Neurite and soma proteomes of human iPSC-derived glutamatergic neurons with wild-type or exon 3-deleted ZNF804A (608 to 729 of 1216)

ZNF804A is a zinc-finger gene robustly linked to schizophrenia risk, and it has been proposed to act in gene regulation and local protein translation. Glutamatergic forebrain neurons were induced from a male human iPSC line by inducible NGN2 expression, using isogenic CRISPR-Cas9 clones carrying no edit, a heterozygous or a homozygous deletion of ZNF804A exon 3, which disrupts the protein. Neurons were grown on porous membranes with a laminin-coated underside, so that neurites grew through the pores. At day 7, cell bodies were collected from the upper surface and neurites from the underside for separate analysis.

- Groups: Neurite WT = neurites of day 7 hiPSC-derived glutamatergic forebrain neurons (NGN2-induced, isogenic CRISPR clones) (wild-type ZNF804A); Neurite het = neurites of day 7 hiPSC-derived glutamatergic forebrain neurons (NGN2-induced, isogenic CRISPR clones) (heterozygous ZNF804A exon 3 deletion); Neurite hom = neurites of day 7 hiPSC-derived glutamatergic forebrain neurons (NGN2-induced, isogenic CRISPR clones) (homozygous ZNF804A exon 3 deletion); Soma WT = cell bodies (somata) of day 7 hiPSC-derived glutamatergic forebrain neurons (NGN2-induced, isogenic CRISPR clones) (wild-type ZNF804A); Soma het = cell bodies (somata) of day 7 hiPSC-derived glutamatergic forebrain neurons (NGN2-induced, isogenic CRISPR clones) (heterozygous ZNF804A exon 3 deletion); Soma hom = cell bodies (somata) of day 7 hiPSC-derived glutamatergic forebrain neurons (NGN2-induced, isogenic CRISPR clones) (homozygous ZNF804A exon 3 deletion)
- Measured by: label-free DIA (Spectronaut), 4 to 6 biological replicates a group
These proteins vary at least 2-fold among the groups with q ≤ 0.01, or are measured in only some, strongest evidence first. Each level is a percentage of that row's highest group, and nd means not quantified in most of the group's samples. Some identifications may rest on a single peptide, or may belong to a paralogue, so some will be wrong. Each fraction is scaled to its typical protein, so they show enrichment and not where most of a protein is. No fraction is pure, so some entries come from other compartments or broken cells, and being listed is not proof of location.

- CAPZA2 (F-actin-capping protein subunit alpha-2): Neurite WT = 93, Neurite het = 100, Neurite hom = 99, Soma WT = 42, Soma het = 56, Soma hom = 52
- CAT (Catalase): Neurite WT = 18, Neurite het = 28, Neurite hom = 17, Soma WT = 100, Soma het = 58, Soma hom = 83
- RRBP1 (Ribosome-binding protein 1): Neurite WT = 48, Neurite het = 49, Neurite hom = 41, Soma WT = 79, Soma het = 100, Soma hom = 67
- TFIP11 (Tuftelin-interacting protein 11): Neurite WT = 43, Neurite het = 37, Neurite hom = 38, Soma WT = 70, Soma het = 86, Soma hom = 100
- HTATSF1 (17S U2 SnRNP complex component HTATSF1): Neurite WT = 40, Neurite het = 45, Neurite hom = 45, Soma WT = 87, Soma het = 100, Soma hom = 74
- SHTN1 (Shootin-1): Neurite WT = 100, Neurite het = 97, Neurite hom = 92, Soma WT = 49, Soma het = 56, Soma hom = 55
- SH3PXD2B (SH3 and PX domain-containing protein 2B): Neurite WT = 93, Neurite het = 100, Neurite hom = 94, Soma WT = 50, Soma het = 52, Soma hom = 46
- CSK (Tyrosine-protein kinase CSK): Neurite WT = 90, Neurite het = 100, Neurite hom = 90, Soma WT = 44, Soma het = 53, Soma hom = 57
- NUDT3 (Diphosphoinositol polyphosphate phosphohydrolase 1): Neurite WT = 88, Neurite het = 87, Neurite hom = 100, Soma WT = 39, Soma het = 50, Soma hom = 55
- ASMTL (Probable bifunctional dTTP/UTP pyrophosphatase/methyltransferase protein): Neurite WT = 87, Neurite het = 100, Neurite hom = 89, Soma WT = 45, Soma het = 60, Soma hom = 44
- LRRC20 (Leucine-rich repeat-containing protein 20): Neurite WT = 88, Neurite het = 91, Neurite hom = 100, Soma WT = 43, Soma het = 21, Soma hom = 45
- UBE2O ((E3-independent) E2 ubiquitin-conjugating enzyme): Neurite WT = 100, Neurite het = 99, Neurite hom = 98, Soma WT = 38, Soma het = 64, Soma hom = 42
- EPN2 (Epsin-2): Neurite WT = 86, Neurite het = 100, Neurite hom = 92, Soma WT = 36, Soma het = 45, Soma hom = 41
- TMEM126B (Complex I assembly factor TMEM126B, mitochondrial): Neurite WT = 26, Neurite het = 62, Neurite hom = 46, Soma WT = 86, Soma het = 100, Soma hom = 87
- TMEM132A (Transmembrane protein 132A): Neurite WT = 100, Neurite het = 88, Neurite hom = 84, Soma WT = 36, Soma het = 58, Soma hom = 39
- CKAP5 (Cytoskeleton-associated protein 5): Neurite WT = 100, Neurite het = 99, Neurite hom = 97, Soma WT = 49, Soma het = 51, Soma hom = 52
- ZC3H13 (Zinc finger CCCH domain-containing protein 13): Neurite WT = 31, Neurite het = 30, Neurite hom = 35, Soma WT = 100, Soma het = 100, Soma hom = 53
- RBM8A (RNA-binding protein 8A): Neurite WT = 50, Neurite het = 51, Neurite hom = 51, Soma WT = 100, Soma het = 88, Soma hom = 96
- ZNF318 (Zinc finger protein 318): Neurite WT = 29, Neurite het = 41, Neurite hom = 35, Soma WT = 100, Soma het = 88, Soma hom = 77
- ARSB (Arylsulfatase B): Neurite WT = 39, Neurite het = 42, Neurite hom = 33, Soma WT = 100, Soma het = 39, Soma hom = 83
- ISYNA1 (Inositol-3-phosphate synthase 1): Neurite WT = 99, Neurite het = 100, Neurite hom = 94, Soma WT = 41, Soma het = 53, Soma hom = 33
- EZR (Ezrin): Neurite WT = 73, Neurite het = 100, Neurite hom = 90, Soma WT = 50, Soma het = 53, Soma hom = 45
- PTGR2 (Prostaglandin reductase 2): Neurite WT = 86, Neurite het = 99, Neurite hom = 100, Soma WT = 56, Soma het = 37, Soma hom = 61
- ATP5MF (ATP synthase F(0) complex subunit f, mitochondrial): Neurite WT = 21, Neurite het = 37, Neurite hom = 37, Soma WT = 100, Soma het = 35, Soma hom = 82
- RMDN3 (Regulator of microtubule dynamics protein 3): Neurite WT = 56, Neurite het = 54, Neurite hom = 50, Soma WT = 99, Soma het = 92, Soma hom = 100
- DDX56 (Probable ATP-dependent RNA helicase DDX56): Neurite WT = 37, Neurite het = 38, Neurite hom = 37, Soma WT = 100, Soma het = 74, Soma hom = 84
- MSH6 (DNA mismatch repair protein Msh6): Neurite WT = 42, Neurite het = 46, Neurite hom = 47, Soma WT = 86, Soma het = 100, Soma hom = 93
- CTSB (Cathepsin B): Neurite WT = 45, Neurite het = 47, Neurite hom = 48, Soma WT = 97, Soma het = 79, Soma hom = 100
- RABGGTA (Geranylgeranyl transferase type-2 subunit alpha): Neurite WT = 93, Neurite het = 98, Neurite hom = 100, Soma WT = 43, Soma het = 48, Soma hom = 44
- PPP1CB (Serine/threonine-protein phosphatase PP1-beta catalytic subunit): Neurite WT = 87, Neurite het = 100, Neurite hom = 89, Soma WT = 47, Soma het = 49, Soma hom = 18
- ATP6V1G1 (V-type proton ATPase subunit G 1): Neurite WT = 100, Neurite het = 65, Neurite hom = 81, Soma WT = 38, Soma het = 24, Soma hom = 44
- NHLRC2 (NHL repeat-containing protein 2): Neurite WT = 100, Neurite het = 90, Neurite hom = 81, Soma WT = 35, Soma het = 57, Soma hom = 47
- PPP4R3A (Serine/threonine-protein phosphatase 4 regulatory subunit 3A): Neurite WT = 42, Neurite het = 45, Neurite hom = 41, Soma WT = 76, Soma het = 100, Soma hom = 82
- CBR1 (Carbonyl reductase [NADPH] 1): Neurite WT = 96, Neurite het = 100, Neurite hom = 94, Soma WT = 50, Soma het = 58, Soma hom = 48
- TAF9/TAF9B (Transcription initiation factor TFIID subunit 9): Neurite WT = 44, Neurite het = 18, Neurite hom = 29, Soma WT = nd, Soma het = 100, Soma hom = 97
- UNC13A (Protein unc-13 homolog A): Neurite WT = 87, Neurite het = 100, Neurite hom = 90, Soma WT = nd, Soma het = 70, Soma hom = 28
- EPHB2 (Ephrin type-B receptor 2): Neurite WT = 100, Neurite het = 85, Neurite hom = 83, Soma WT = 47, Soma het = 57, Soma hom = 51
- LBR (Delta(14)-sterol reductase LBR): Neurite WT = 47, Neurite het = 47, Neurite hom = 44, Soma WT = 76, Soma het = 74, Soma hom = 100
- TLE1 (Transducin-like enhancer protein 1): Neurite WT = 58, Neurite het = 48, Neurite hom = 52, Soma WT = 100, Soma het = 87, Soma hom = 84
- UBTF (Nucleolar transcription factor 1): Neurite WT = 43, Neurite het = 44, Neurite hom = 47, Soma WT = 90, Soma het = 100, Soma hom = 87
- CHMP5 (Charged multivesicular body protein 5): Neurite WT = 100, Neurite het = 67, Neurite hom = 73, Soma WT = 29, Soma het = 53, Soma hom = 69
- UBQLN2 (Ubiquilin-2): Neurite WT = 100, Neurite het = 79, Neurite hom = 87, Soma WT = 31, Soma het = 42, Soma hom = 51
- PPP4R2 (Serine/threonine-protein phosphatase 4 regulatory subunit 2): Neurite WT = 49, Neurite het = 29, Neurite hom = 43, Soma WT = 86, Soma het = 64, Soma hom = 100
- RBBP4 (Histone-binding protein RBBP4): Neurite WT = 28, Neurite het = 43, Neurite hom = 39, Soma WT = 100, Soma het = 76, Soma hom = 65
- SMPD3 (Sphingomyelin phosphodiesterase 3): Neurite WT = 59, Neurite het = 100, Neurite hom = 94, Soma WT = 37, Soma het = 43, Soma hom = 51
- TM9SF4 (Transmembrane 9 superfamily member 4): Neurite WT = 52, Neurite het = 42, Neurite hom = 47, Soma WT = 100, Soma het = 83, Soma hom = 91
- VIRMA (Protein virilizer homolog): Neurite WT = 36, Neurite het = 34, Neurite hom = 38, Soma WT = 100, Soma het = 82, Soma hom = 60
- STK39 (STE20/SPS1-related proline-alanine-rich protein kinase): Neurite WT = 86, Neurite het = 100, Neurite hom = 99, Soma WT = 28, Soma het = 55, Soma hom = 30
- ACP2 (Lysosomal acid phosphatase): Neurite WT = 48, Neurite het = 53, Neurite hom = 52, Soma WT = 100, Soma het = 79, Soma hom = 99
- ERC1 (ELKS/Rab6-interacting/CAST family member 1): Neurite WT = 98, Neurite het = 100, Neurite hom = 82, Soma WT = 38, Soma het = 33, Soma hom = 43
- RAB4B (Ras-related protein Rab-4B): Neurite WT = 100, Neurite het = 82, Neurite hom = 88, Soma WT = 39, Soma het = 51, Soma hom = 49
- SYNJ1 (Phosphoinositide 5-phosphatase): Neurite WT = 99, Neurite het = 92, Neurite hom = 100, Soma WT = 51, Soma het = 52, Soma hom = 47
- MAP1LC3B2/MAP1LC3B (Microtubule-associated protein 1 light chain 3 beta 2): Neurite WT = 100, Neurite het = 100, Neurite hom = 90, Soma WT = 45, Soma het = 42, Soma hom = 55
- RPRD1A (Regulation of nuclear pre-mRNA domain-containing protein 1A): Neurite WT = 43, Neurite het = 41, Neurite hom = 40, Soma WT = 100, Soma het = 76, Soma hom = 79
- NUP37 (Nucleoporin Nup37): Neurite WT = 35, Neurite het = 39, Neurite hom = 35, Soma WT = 100, Soma het = 75, Soma hom = 70
- VCAN (Versican core protein): Neurite WT = 100, Neurite het = 84, Neurite hom = 72, Soma WT = 37, Soma het = 26, Soma hom = nd
- CIZ1 (Cip1-interacting zinc finger protein): Neurite WT = 35, Neurite het = 38, Neurite hom = 40, Soma WT = 74, Soma het = 100, Soma hom = 78
- FKRP (Ribitol 5-phosphate transferase FKRP): Neurite WT = 40, Neurite het = 40, Neurite hom = 39, Soma WT = 87, Soma het = 100, Soma hom = 93
- APTX (Aprataxin): Neurite WT = 22, Neurite het = 33, Neurite hom = 32, Soma WT = 62, Soma het = 62, Soma hom = 100
- NUDT21 (Cleavage and polyadenylation specificity factor subunit 5): Neurite WT = 41, Neurite het = 44, Neurite hom = 48, Soma WT = 100, Soma het = 79, Soma hom = 100
- SF3A3 (Splicing factor 3A subunit 3): Neurite WT = 41, Neurite het = 49, Neurite hom = 47, Soma WT = 100, Soma het = 98, Soma hom = 86
- FAM169A (Soluble lamin-associated protein of 75 kDa): Neurite WT = 48, Neurite het = 45, Neurite hom = 45, Soma WT = 92, Soma het = 100, Soma hom = 76
- MAPK10 (Stress-activated protein kinase JNK): Neurite WT = 73, Neurite het = 100, Neurite hom = 88, Soma WT = 39, Soma het = 59, Soma hom = 25
- BAIAP2 (BAR/IMD domain-containing adapter protein 2): Neurite WT = 93, Neurite het = 91, Neurite hom = 100, Soma WT = 44, Soma het = 47, Soma hom = 51
- ARPC3 (Actin-related protein 2/3 complex subunit 3): Neurite WT = 91, Neurite het = 100, Neurite hom = 93, Soma WT = 50, Soma het = 48, Soma hom = 52
- KDM5C (Lysine-specific demethylase 5C): Neurite WT = 29, Neurite het = 28, Neurite hom = 32, Soma WT = 100, Soma het = 83, Soma hom = 58
- POLR2G (DNA-directed RNA polymerase II subunit RPB7): Neurite WT = 44, Neurite het = 44, Neurite hom = 48, Soma WT = 99, Soma het = 79, Soma hom = 100
- PHRF1 (PHD and RING finger domain-containing protein 1): Neurite WT = 49, Neurite het = 36, Neurite hom = 36, Soma WT = 88, Soma het = 64, Soma hom = 100
- WDR5 (WD repeat-containing protein 5): Neurite WT = 24, Neurite het = 34, Neurite hom = 31, Soma WT = 100, Soma het = 84, Soma hom = 59
- EFR3B (Protein EFR3 homolog B): Neurite WT = 100, Neurite het = 97, Neurite hom = 92, Soma WT = 43, Soma het = 71, Soma hom = 58
- TUBA4B (Tubulin-like protein alpha-4B): Neurite WT = 94, Neurite het = 100, Neurite hom = 95, Soma WT = 53, Soma het = 58, Soma hom = 50
- WIZ (Protein Wiz): Neurite WT = 46, Neurite het = 27, Neurite hom = 33, Soma WT = 100, Soma het = 96, Soma hom = 81
- LIN7C (Protein lin-7 homolog C): Neurite WT = 100, Neurite het = 85, Neurite hom = 89, Soma WT = 43, Soma het = 47, Soma hom = 53
- SNRPE (Small nuclear ribonucleoprotein E): Neurite WT = 22, Neurite het = 20, Neurite hom = 26, Soma WT = 100, Soma het = 39, Soma hom = 84
- ZNF8 (Zinc finger protein 8): Neurite WT = 29, Neurite het = nd, Neurite hom = 100, Soma WT = nd, Soma het = 86, Soma hom = nd
- CCDC134 (Coiled-coil domain-containing protein 134): Neurite WT = 33, Neurite het = 34, Neurite hom = 46, Soma WT = 100, Soma het = 65, Soma hom = 74
- RBBP5 (Retinoblastoma-binding protein 5): Neurite WT = 39, Neurite het = 27, Neurite hom = 48, Soma WT = 89, Soma het = 89, Soma hom = 100
- FARSA (Phenylalanine--tRNA ligase alpha subunit): Neurite WT = 54, Neurite het = 48, Neurite hom = 52, Soma WT = 97, Soma het = 100, Soma hom = 91
- EIF2B2 (Translation initiation factor eIF2B subunit beta): Neurite WT = 88, Neurite het = 100, Neurite hom = 96, Soma WT = 42, Soma het = 93, Soma hom = 31
- ARHGAP35 (Rho GTPase-activating protein 35): Neurite WT = 91, Neurite het = 100, Neurite hom = 83, Soma WT = 49, Soma het = 55, Soma hom = 42
- PPAT (Amidophosphoribosyltransferase): Neurite WT = 92, Neurite het = 100, Neurite hom = 91, Soma WT = 62, Soma het = 49, Soma hom = 56
- COIL (Coilin): Neurite WT = 25, Neurite het = 31, Neurite hom = 29, Soma WT = 98, Soma het = 100, Soma hom = 79
- NOP9 (Nucleolar protein 9): Neurite WT = 22, Neurite het = 35, Neurite hom = 35, Soma WT = nd, Soma het = 81, Soma hom = 100
- CCNYL1 (Cyclin-Y-like protein 1): Neurite WT = 96, Neurite het = 100, Neurite hom = 91, Soma WT = 49, Soma het = 47, Soma hom = 60
- GNA13 (Guanine nucleotide-binding protein subunit alpha-13): Neurite WT = 82, Neurite het = 100, Neurite hom = 91, Soma WT = 49, Soma het = 58, Soma hom = 57
- YY1 (Transcriptional repressor protein YY1): Neurite WT = 34, Neurite het = 31, Neurite hom = 42, Soma WT = 100, Soma het = 76, Soma hom = 82
- RBM33 (RNA-binding protein 33): Neurite WT = 31, Neurite het = 31, Neurite hom = 32, Soma WT = 78, Soma het = 100, Soma hom = 69
- CTNND2 (Catenin delta-2): Neurite WT = 100, Neurite het = 84, Neurite hom = 86, Soma WT = 32, Soma het = 61, Soma hom = 55
- TEX10 (Testis-expressed protein 10): Neurite WT = 33, Neurite het = 32, Neurite hom = 33, Soma WT = 83, Soma het = 89, Soma hom = 100
- PRPF6 (Pre-mRNA-processing factor 6): Neurite WT = 23, Neurite het = 23, Neurite hom = 22, Soma WT = 100, Soma het = 69, Soma hom = 74
- ZNF618 (Zinc finger protein 618): Neurite WT = 28, Neurite het = 35, Neurite hom = 45, Soma WT = 100, Soma het = 72, Soma hom = 68
- PYCR1 (Pyrroline-5-carboxylate reductase 1, mitochondrial): Neurite WT = 49, Neurite het = 41, Neurite hom = 51, Soma WT = 60, Soma het = 69, Soma hom = 100
- SUB1 (Activated RNA polymerase II transcriptional coactivator p15): Neurite WT = 33, Neurite het = 45, Neurite hom = 48, Soma WT = 100, Soma het = 85, Soma hom = 96
- UBE2E1/UBE2E3/UBE2E2 (Ubiquitin-conjugating enzyme E2 E1): Neurite WT = 21, Neurite het = 61, Neurite hom = 57, Soma WT = 97, Soma het = 100, Soma hom = 72
- CELSR3 (Cadherin EGF LAG seven-pass G-type receptor 3): Neurite WT = 100, Neurite het = 98, Neurite hom = 95, Soma WT = 35, Soma het = 66, Soma hom = 58
- PDE2A (cGMP-dependent 3',5'-cyclic phosphodiesterase): Neurite WT = 91, Neurite het = 100, Neurite hom = 81, Soma WT = 53, Soma het = 48, Soma hom = 29
- CBFB (Core-binding factor subunit beta): Neurite WT = 100, Neurite het = 98, Neurite hom = 91, Soma WT = 39, Soma het = 52, Soma hom = 53
- PRR36 (Proline-rich protein 36): Neurite WT = 97, Neurite het = 100, Neurite hom = 87, Soma WT = 31, Soma het = 52, Soma hom = 33
- DPYSL3 (Dihydropyrimidinase-related protein 3): Neurite WT = 91, Neurite het = 100, Neurite hom = 93, Soma WT = 46, Soma het = 55, Soma hom = 52
- ARHGEF18 (Rho guanine nucleotide exchange factor 18): Neurite WT = 81, Neurite het = 100, Neurite hom = 76, Soma WT = 21, Soma het = 55, Soma hom = 61
- GLT8D1 (Glycosyltransferase 8 domain-containing protein 1): Neurite WT = 27, Neurite het = 45, Neurite hom = 36, Soma WT = 100, Soma het = 69, Soma hom = 92
- SMCHD1 (Structural maintenance of chromosomes flexible hinge domain-containing protein 1): Neurite WT = 44, Neurite het = 45, Neurite hom = 42, Soma WT = 94, Soma het = 100, Soma hom = 86
- FAM171A2 (Protein FAM171A2): Neurite WT = 73, Neurite het = 100, Neurite hom = 79, Soma WT = 38, Soma het = 38, Soma hom = 40
- NAPRT (Nicotinate phosphoribosyltransferase): Neurite WT = 90, Neurite het = 100, Neurite hom = 99, Soma WT = nd, Soma het = 24, Soma hom = 24
- NECAP1 (Adaptin ear-binding coat-associated protein 1): Neurite WT = 68, Neurite het = 100, Neurite hom = 78, Soma WT = 36, Soma het = 59, Soma hom = 43
- CDC42EP4 (Cdc42 effector protein 4): Neurite WT = 100, Neurite het = 64, Neurite hom = 72, Soma WT = 37, Soma het = 39, Soma hom = 48
- NRAS (GTPase NRas): Neurite WT = 91, Neurite het = 100, Neurite hom = 80, Soma WT = 55, Soma het = 45, Soma hom = 58
- TUBB4A (Tubulin beta-4A chain): Neurite WT = 80, Neurite het = 100, Neurite hom = 72, Soma WT = 25, Soma het = 36, Soma hom = 32
- MAPK4 (Mitogen-activated protein kinase 4): Neurite WT = 39, Neurite het = 32, Neurite hom = 45, Soma WT = 81, Soma het = 100, Soma hom = 80
- CELF1 (CUGBP Elav-like family member 1): Neurite WT = 47, Neurite het = 34, Neurite hom = 43, Soma WT = 99, Soma het = 92, Soma hom = 100
- THOC6 (THO complex subunit 6): Neurite WT = 42, Neurite het = 49, Neurite hom = 46, Soma WT = 100, Soma het = 90, Soma hom = 98
- BRMS1L (Breast cancer metastasis-suppressor 1-like protein): Neurite WT = 24, Neurite het = 48, Neurite hom = 48, Soma WT = 100, Soma het = 94, Soma hom = 56
- SETMAR (Histone-lysine N-methyltransferase SETMAR): Neurite WT = 45, Neurite het = 53, Neurite hom = 54, Soma WT = 78, Soma het = 98, Soma hom = 100
- SEC61A2 (Protein transport protein Sec61 subunit alpha isoform 2): Neurite WT = 41, Neurite het = 58, Neurite hom = 50, Soma WT = 100, Soma het = 95, Soma hom = 90
- RUNX1T1 (Protein CBFA2T1): Neurite WT = 30, Neurite het = 30, Neurite hom = 39, Soma WT = 100, Soma het = 70, Soma hom = 97
- EML1 (Echinoderm microtubule-associated protein-like 1): Neurite WT = 100, Neurite het = 94, Neurite hom = 98, Soma WT = 49, Soma het = 58, Soma hom = 50
- LIG3 (DNA ligase 3): Neurite WT = 48, Neurite het = 51, Neurite hom = 47, Soma WT = 95, Soma het = 87, Soma hom = 100
- PGP (Glycerol-3-phosphate phosphatase): Neurite WT = 95, Neurite het = 100, Neurite hom = 91, Soma WT = 64, Soma het = 47, Soma hom = 59
- RRP15 (RRP15-like protein): Neurite WT = 26, Neurite het = 37, Neurite hom = 29, Soma WT = 100, Soma het = 90, Soma hom = 61
- AUH (Methylglutaconyl-CoA hydratase, mitochondrial): Neurite WT = 44, Neurite het = 44, Neurite hom = 46, Soma WT = 74, Soma het = 65, Soma hom = 100
- MTHFD1L (Monofunctional C1-tetrahydrofolate synthase, mitochondrial): Neurite WT = 47, Neurite het = 43, Neurite hom = 45, Soma WT = 100, Soma het = 79, Soma hom = 75
- SCML2 (Sex comb on midleg-like protein 2): Neurite WT = 50, Neurite het = 44, Neurite hom = 43, Soma WT = 100, Soma het = 94, Soma hom = 80